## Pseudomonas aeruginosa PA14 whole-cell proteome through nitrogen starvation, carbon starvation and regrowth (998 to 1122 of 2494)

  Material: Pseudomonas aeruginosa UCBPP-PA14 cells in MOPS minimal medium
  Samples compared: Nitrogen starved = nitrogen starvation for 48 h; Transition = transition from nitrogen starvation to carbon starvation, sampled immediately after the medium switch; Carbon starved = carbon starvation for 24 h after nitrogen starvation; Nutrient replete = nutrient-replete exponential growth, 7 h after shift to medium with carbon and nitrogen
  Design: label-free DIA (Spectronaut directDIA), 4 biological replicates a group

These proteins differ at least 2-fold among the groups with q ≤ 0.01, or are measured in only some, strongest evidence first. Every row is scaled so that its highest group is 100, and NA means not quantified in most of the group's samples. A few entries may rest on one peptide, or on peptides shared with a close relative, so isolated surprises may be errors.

  PA14_44240, Putative glutamine synthetase; Nitrogen starved = 100, Transition = 57, Carbon starved = 47, Nutrient replete = 19
  arcD, Arginine/ornithine antiporter; Nitrogen starved = 67, Transition = 89, Carbon starved = 100, Nutrient replete = 9
  tsaD, tRNA N6-adenosine threonylcarbamoyltransferase; Nitrogen starved = 29, Transition = 28, Carbon starved = 25, Nutrient replete = 100
  PA14_31270, DUF1016 domain-containing protein; Nitrogen starved = 99, Transition = 100, Carbon starved = 90, Nutrient replete = 19
  hscB, Co-chaperone protein HscB homolog; Nitrogen starved = 34, Transition = 41, Carbon starved = 14, Nutrient replete = 100
  PA14_29470, Methyltransf_11 domain-containing protein; Nitrogen starved = 70, Transition = 89, Carbon starved = 100, Nutrient replete = 24
  PA14_66110, Putative glycosyl transferase; Nitrogen starved = 30, Transition = 32, Carbon starved = 23, Nutrient replete = 100
  yfdZ, Putative aminotransferase; Nitrogen starved = 27, Transition = 34, Carbon starved = 30, Nutrient replete = 100
  rpsI, Small ribosomal subunit protein uS9; Nitrogen starved = 33, Transition = 33, Carbon starved = 35, Nutrient replete = 100
  PA14_56550, Acyl-CoA dehydrogenase; Nitrogen starved = 95, Transition = 92, Carbon starved = 100, Nutrient replete = 26
  trpA, Tryptophan synthase alpha chain; Nitrogen starved = 27, Transition = 30, Carbon starved = 30, Nutrient replete = 100
  PA14_44570, Putative short-chain dehydrogenase; Nitrogen starved = 17, Transition = 34, Carbon starved = 5, Nutrient replete = 100
  cupB6, Fimbrial protein cupB6; Nitrogen starved = 79, Transition = 73, Carbon starved = 100, Nutrient replete = 12
  wspC, Putative chemotaxis protein methyltransferase CheR; Nitrogen starved = 14, Transition = 4, Carbon starved = NA, Nutrient replete = 100
  mltD, Membrane-bound lytic murein transglycosylase D; Nitrogen starved = 22, Transition = 46, Carbon starved = 32, Nutrient replete = 100
  PA14_66100, Putative membrane protein; Nitrogen starved = 23, Transition = 23, Carbon starved = 21, Nutrient replete = 100
  spuA, Glutamine amidotransferase; Nitrogen starved = 32, Transition = 71, Carbon starved = 100, Nutrient replete = 21
  flaG, Uncharacterized protein; Nitrogen starved = 65, Transition = 61, Carbon starved = 18, Nutrient replete = 100
  dnaG, DNA primase; Nitrogen starved = 46, Transition = 37, Carbon starved = 25, Nutrient replete = 100
  PA14_33830, Transcriptional repressor; Nitrogen starved = 9, Transition = 6, Carbon starved = 7, Nutrient replete = 100
  valS, Valine--tRNA ligase; Nitrogen starved = 34, Transition = 31, Carbon starved = 32, Nutrient replete = 100
  PA14_71750, Putative transcriptional regulator, LysR family; Nitrogen starved = 20, Transition = 34, Carbon starved = 30, Nutrient replete = 100
  PA14_68640, Zn_protease domain-containing protein; Nitrogen starved = 90, Transition = 93, Carbon starved = 100, Nutrient replete = 28
  fabG, 3-oxoacyl-[acyl-carrier-protein] reductase; Nitrogen starved = 34, Transition = 31, Carbon starved = 34, Nutrient replete = 100
  rpmB, Large ribosomal subunit protein bL28; Nitrogen starved = 24, Transition = 27, Carbon starved = 26, Nutrient replete = 100
  rpsQ, Small ribosomal subunit protein uS17; Nitrogen starved = 29, Transition = 30, Carbon starved = 29, Nutrient replete = 100
  rpsC, Small ribosomal subunit protein uS3; Nitrogen starved = 22, Transition = 24, Carbon starved = 24, Nutrient replete = 100
  PA14_56520, Amidase; Nitrogen starved = 100, Transition = 91, Carbon starved = 96, Nutrient replete = 12
  PA14_39470, Uncharacterized protein; Nitrogen starved = 5, Transition = 11, Carbon starved = NA, Nutrient replete = 100
  dnaX, DNA polymerase III subunit gamma/tau; Nitrogen starved = 29, Transition = 31, Carbon starved = 33, Nutrient replete = 100
  PA14_18830, Adenylosuccinate lyase; Nitrogen starved = NA, Transition = 12, Carbon starved = NA, Nutrient replete = 100
  PA14_01390, Putative Sco1/SenC family protein; Nitrogen starved = 100, Transition = 97, Carbon starved = 77, Nutrient replete = 26
  PA14_65760, NAD(P)H quinone oxidoreductase; Nitrogen starved = 6, Transition = 18, Carbon starved = NA, Nutrient replete = 100
  iutA, Putative TonB-dependent receptor; Nitrogen starved = 27, Transition = 24, Carbon starved = 26, Nutrient replete = 100
  rpsM, Small ribosomal subunit protein uS13; Nitrogen starved = 25, Transition = 27, Carbon starved = 27, Nutrient replete = 100
  PA14_40730, Probable RNA methyltransferase PA14_40730; Nitrogen starved = 7, Transition = 8, Carbon starved = NA, Nutrient replete = 100
  PA14_16100, PET hydrolase/cutinase-like domain-containing protein; Nitrogen starved = 100, Transition = 68, Carbon starved = 56, Nutrient replete = 6
  cmk, Cytidylate kinase; Nitrogen starved = 28, Transition = 30, Carbon starved = 33, Nutrient replete = 100
  amiC, Aliphatic amidase expression-regulating protein; Nitrogen starved = 100, Transition = 79, Carbon starved = 80, Nutrient replete = 18
  nadA, Quinolinate synthase; Nitrogen starved = 30, Transition = 37, Carbon starved = 34, Nutrient replete = 100
  PA14_33570, Periplasmic protein; Nitrogen starved = 18, Transition = 13, Carbon starved = 6, Nutrient replete = 100
  fusA1, Elongation factor G; Nitrogen starved = 31, Transition = 32, Carbon starved = 33, Nutrient replete = 100
  acdA, Putative acyl-CoA dehydrogenase; Nitrogen starved = 95, Transition = 83, Carbon starved = 100, Nutrient replete = 21
  PA14_02740, Putative aldolase; Nitrogen starved = 23, Transition = 39, Carbon starved = 100, Nutrient replete = 6
  PA14_47920, Putative binding protein component of ABC transporter; Nitrogen starved = NA, Transition = 6, Carbon starved = NA, Nutrient replete = 100
  PA14_03270, ATP synthase; Nitrogen starved = 25, Transition = 33, Carbon starved = 19, Nutrient replete = 100
  recN, DNA repair protein RecN; Nitrogen starved = 23, Transition = 27, Carbon starved = 20, Nutrient replete = 100
  aroP1, Aromatic amino acid transport protein AroP1; Nitrogen starved = 15, Transition = 19, Carbon starved = 22, Nutrient replete = 100
  PA14_47910, Putative transcriptional regulator; Nitrogen starved = 100, Transition = 99, Carbon starved = 86, Nutrient replete = 17
  PA14_51190, Thiolase_C domain-containing protein; Nitrogen starved = 21, Transition = 25, Carbon starved = 25, Nutrient replete = 100
  PA14_68360, Putative beta-ketoacyl synthase; Nitrogen starved = 42, Transition = 29, Carbon starved = 35, Nutrient replete = 100
  PA14_56210, Tetratricopeptide repeat protein; Nitrogen starved = 82, Transition = 93, Carbon starved = 100, Nutrient replete = 30
  panC, Pantothenate synthetase; Nitrogen starved = 30, Transition = 34, Carbon starved = 36, Nutrient replete = 100
  holB, DNA polymerase III subunit delta'; Nitrogen starved = 20, Transition = 20, Carbon starved = 22, Nutrient replete = 100
  speC, Putative ornithine decarboxylase; Nitrogen starved = 97, Transition = 93, Carbon starved = 100, Nutrient replete = 31
  ahcY, Adenosylhomocysteinase; Nitrogen starved = 36, Transition = 32, Carbon starved = 33, Nutrient replete = 100
  PA14_60960, DUF3015 domain-containing protein; Nitrogen starved = 64, Transition = 100, Carbon starved = 84, Nutrient replete = 14
  lpxC, UDP-3-O-acyl-N-acetylglucosamine deacetylase; Nitrogen starved = 20, Transition = 25, Carbon starved = 26, Nutrient replete = 100
  dnaB, Replicative DNA helicase; Nitrogen starved = 30, Transition = 32, Carbon starved = 23, Nutrient replete = 100
  phnW, 2-aminoethylphosphonate--pyruvate transaminase; Nitrogen starved = 23, Transition = 35, Carbon starved = 100, Nutrient replete = 31
  clpS, ATP-dependent Clp protease adapter protein ClpS; Nitrogen starved = 20, Transition = 24, Carbon starved = 18, Nutrient replete = 100
  PA14_01690, Putative permease of ABC transporter; Nitrogen starved = 65, Transition = 100, Carbon starved = 42, Nutrient replete = 2
  gltD, Glutamate synthase small chain; Nitrogen starved = 32, Transition = 40, Carbon starved = 44, Nutrient replete = 100
  morB, Morphinone reductase; Nitrogen starved = 13, Transition = 11, Carbon starved = 9, Nutrient replete = 100
  PA14_00480, DUF1161 domain-containing protein; Nitrogen starved = 100, Transition = 100, Carbon starved = 80, Nutrient replete = 19
  PA14_59140, DUF3158 family protein; Nitrogen starved = 47, Transition = 79, Carbon starved = 100, Nutrient replete = 10
  PA14_38720, Glycolipid-binding domain-containing protein; Nitrogen starved = 86, Transition = 86, Carbon starved = 100, Nutrient replete = 29
  PA14_17580, XFP_N domain-containing protein; Nitrogen starved = 76, Transition = 100, Carbon starved = 50, Nutrient replete = 6
  PA14_44100, Uncharacterized protein; Nitrogen starved = 87, Transition = 91, Carbon starved = 100, Nutrient replete = 27
  metH, Methionine synthase; Nitrogen starved = 30, Transition = 29, Carbon starved = 29, Nutrient replete = 100
  PA14_47250, DUF4440 domain-containing protein; Nitrogen starved = 6, Transition = 5, Carbon starved = NA, Nutrient replete = 100
  rmd, Oxidoreductase Rmd; Nitrogen starved = 23, Transition = 73, Carbon starved = 94, Nutrient replete = 100
  orfN, Putative group 4 glycosyl transferase; Nitrogen starved = 23, Transition = 24, Carbon starved = 22, Nutrient replete = 100
  amiE, Aliphatic amidase; Nitrogen starved = 100, Transition = 67, Carbon starved = 67, Nutrient replete = 22
  PA14_28350, AB hydrolase-1 domain-containing protein; Nitrogen starved = 71, Transition = 79, Carbon starved = 100, Nutrient replete = 20
  aldH, Putative aldehyde dehydrogenase; Nitrogen starved = 90, Transition = 88, Carbon starved = 100, Nutrient replete = 32
  PA14_42980, Putative ClpA/B-type protease; Nitrogen starved = 22, Transition = 13, Carbon starved = 11, Nutrient replete = 100
  PA14_54230, ABC transporter substrate-binding protein; Nitrogen starved = 43, Transition = 37, Carbon starved = 8, Nutrient replete = 100
  opdQ, Putative outer membrane porin; Nitrogen starved = 25, Transition = 74, Carbon starved = 100, Nutrient replete = 35
  PA14_39520, Putative hydroxylase large subunit; Nitrogen starved = 100, Transition = 57, Carbon starved = 46, Nutrient replete = 5
  rpsL, Small ribosomal subunit protein uS12; Nitrogen starved = 29, Transition = 28, Carbon starved = 30, Nutrient replete = 100
  PA14_18600, Putative ABC transporter, ATP-binding protein; Nitrogen starved = 36, Transition = 33, Carbon starved = 28, Nutrient replete = 100
  rep, ATP-dependent DNA helicase Rep; Nitrogen starved = 15, Transition = 24, Carbon starved = 23, Nutrient replete = 100
  fabF1, 3-oxoacyl-[acyl-carrier-protein] synthase 2; Nitrogen starved = 30, Transition = 26, Carbon starved = 27, Nutrient replete = 100
  PA14_35070, Putative transcriptional regulator, AraC family; Nitrogen starved = 7, Transition = 11, Carbon starved = NA, Nutrient replete = 100
  phnX, Phosphonoacetaldehyde hydrolase; Nitrogen starved = 24, Transition = 35, Carbon starved = 75, Nutrient replete = 100
  PA14_66450, DUF4442 domain-containing protein; Nitrogen starved = 66, Transition = 94, Carbon starved = 100, Nutrient replete = 9
  PA14_16740, Putative carboxyvinyl-carboxyphosphonate phosphorylmutase; Nitrogen starved = 97, Transition = 90, Carbon starved = 100, Nutrient replete = 28
  spuB, Glutamine synthetase; Nitrogen starved = 88, Transition = 90, Carbon starved = 100, Nutrient replete = 34
  rne, Ribonuclease E; Nitrogen starved = 38, Transition = 34, Carbon starved = 37, Nutrient replete = 100
  PA14_69950, Putative acetyl-CoA hydrolase/transferase; Nitrogen starved = 100, Transition = 92, Carbon starved = 90, Nutrient replete = 31
  PA14_21180, Putative 3-hydroxyisobutyrate dehydrogenase; Nitrogen starved = 29, Transition = 33, Carbon starved = 36, Nutrient replete = 100
  PA14_21650, Uncharacterized protein; Nitrogen starved = 13, Transition = 18, Carbon starved = 12, Nutrient replete = 100
  PA14_28260, Uncharacterized protein; Nitrogen starved = 19, Transition = 21, Carbon starved = 13, Nutrient replete = 100
  PA14_14710, Putative Rrf2 family protein; Nitrogen starved = 27, Transition = 28, Carbon starved = 32, Nutrient replete = 100
  PA14_43740, Putative 5-oxo-L-prolinase; Nitrogen starved = 96, Transition = 98, Carbon starved = 100, Nutrient replete = 17
  PA14_43550, Putative hydrolase; Nitrogen starved = 89, Transition = 76, Carbon starved = 100, Nutrient replete = 21
  PA14_46660, Putative sigma-70 factor, ECF subfamily; Nitrogen starved = 16, Transition = 9, Carbon starved = NA, Nutrient replete = 100
  rpmG, 50S ribosomal protein L33; Nitrogen starved = 23, Transition = 21, Carbon starved = 21, Nutrient replete = 100
  proV, Putative ATP-binding component of ABC transporter; Nitrogen starved = 100, Transition = 92, Carbon starved = 99, Nutrient replete = 30
  pgk, Phosphoglycerate kinase; Nitrogen starved = 38, Transition = 34, Carbon starved = 38, Nutrient replete = 100
  PA14_54640, Probable enoyl-CoA hydratase/isomerase; Nitrogen starved = 100, Transition = 58, Carbon starved = 61, Nutrient replete = 21
  PA14_36560, DUF3509 domain-containing protein; Nitrogen starved = 100, Transition = 11, Carbon starved = 22, Nutrient replete = 7
  hisF, Imidazole glycerol phosphate synthase subunit HisF; Nitrogen starved = 30, Transition = 36, Carbon starved = 37, Nutrient replete = 100
  PA14_32930, Secreted protein; Nitrogen starved = 17, Transition = 32, Carbon starved = 9, Nutrient replete = 100
  uppS, Ditrans,polycis-undecaprenyl-diphosphate synthase ((2E,6E)-farnesyl-diphosphate specific); Nitrogen starved = 24, Transition = 28, Carbon starved = 30, Nutrient replete = 100
  pvdE, Pyoverdine biosynthesis protein PvdE; Nitrogen starved = 12, Transition = 8, Carbon starved = 7, Nutrient replete = 100
  mucB, Negative regulator for alginate biosynthesis MucB; Nitrogen starved = 100, Transition = 90, Carbon starved = 92, Nutrient replete = 30
  PA14_01730, PPK2 domain-containing protein; Nitrogen starved = 100, Transition = 99, Carbon starved = 59, Nutrient replete = 16
  PA14_13200, CHAD domain-containing protein; Nitrogen starved = 87, Transition = 99, Carbon starved = 100, Nutrient replete = 22
  PA14_43220, Putative methyl-accepting chemotaxis transducer; Nitrogen starved = 91, Transition = 87, Carbon starved = 100, Nutrient replete = 29
  ilvG, Putative phosphonopyruvate decarboxylase; Nitrogen starved = 96, Transition = 84, Carbon starved = 100, Nutrient replete = 25
  PA14_26980, Oxidoreductase molybdopterin-binding domain-containing protein; Nitrogen starved = 72, Transition = 100, Carbon starved = 32, Nutrient replete = 11
  ybdL, Putative aminotransferase; Nitrogen starved = 29, Transition = 31, Carbon starved = 37, Nutrient replete = 100
  PA14_01960, Putative RND efflux membrane fusion protein; Nitrogen starved = 95, Transition = 84, Carbon starved = 100, Nutrient replete = 30
  gcdH, Glutaryl-CoA dehydrogenase; Nitrogen starved = 100, Transition = 84, Carbon starved = 93, Nutrient replete = 25
  PA14_68060, Putative amino acid ABC transporter, ATP-binding protein; Nitrogen starved = 36, Transition = 36, Carbon starved = 26, Nutrient replete = 100
  PA14_37770, Putative hydrolase; Nitrogen starved = 100, Transition = 72, Carbon starved = 67, Nutrient replete = 13
  speE, Polyamine aminopropyltransferase; Nitrogen starved = 25, Transition = 31, Carbon starved = 30, Nutrient replete = 100
  PA14_73140, Putative cyclopropan-fatty-acyl-phospholipid synthase; Nitrogen starved = 100, Transition = 75, Carbon starved = 57, Nutrient replete = 30
  rplP, Large ribosomal subunit protein uL16; Nitrogen starved = 30, Transition = 32, Carbon starved = 34, Nutrient replete = 100
  acnB, Aconitate hydratase B; Nitrogen starved = 31, Transition = 44, Carbon starved = 44, Nutrient replete = 100
  PA14_06960, Putative oxidoreductase; Nitrogen starved = 100, Transition = 76, Carbon starved = 70, Nutrient replete = 14
  PA14_15435, EAL domain-containing protein; Nitrogen starved = 100, Transition = 87, Carbon starved = 82, Nutrient replete = 20
  PA14_53310, Diguanylate cyclase; Nitrogen starved = 95, Transition = 93, Carbon starved = 100, Nutrient replete = 27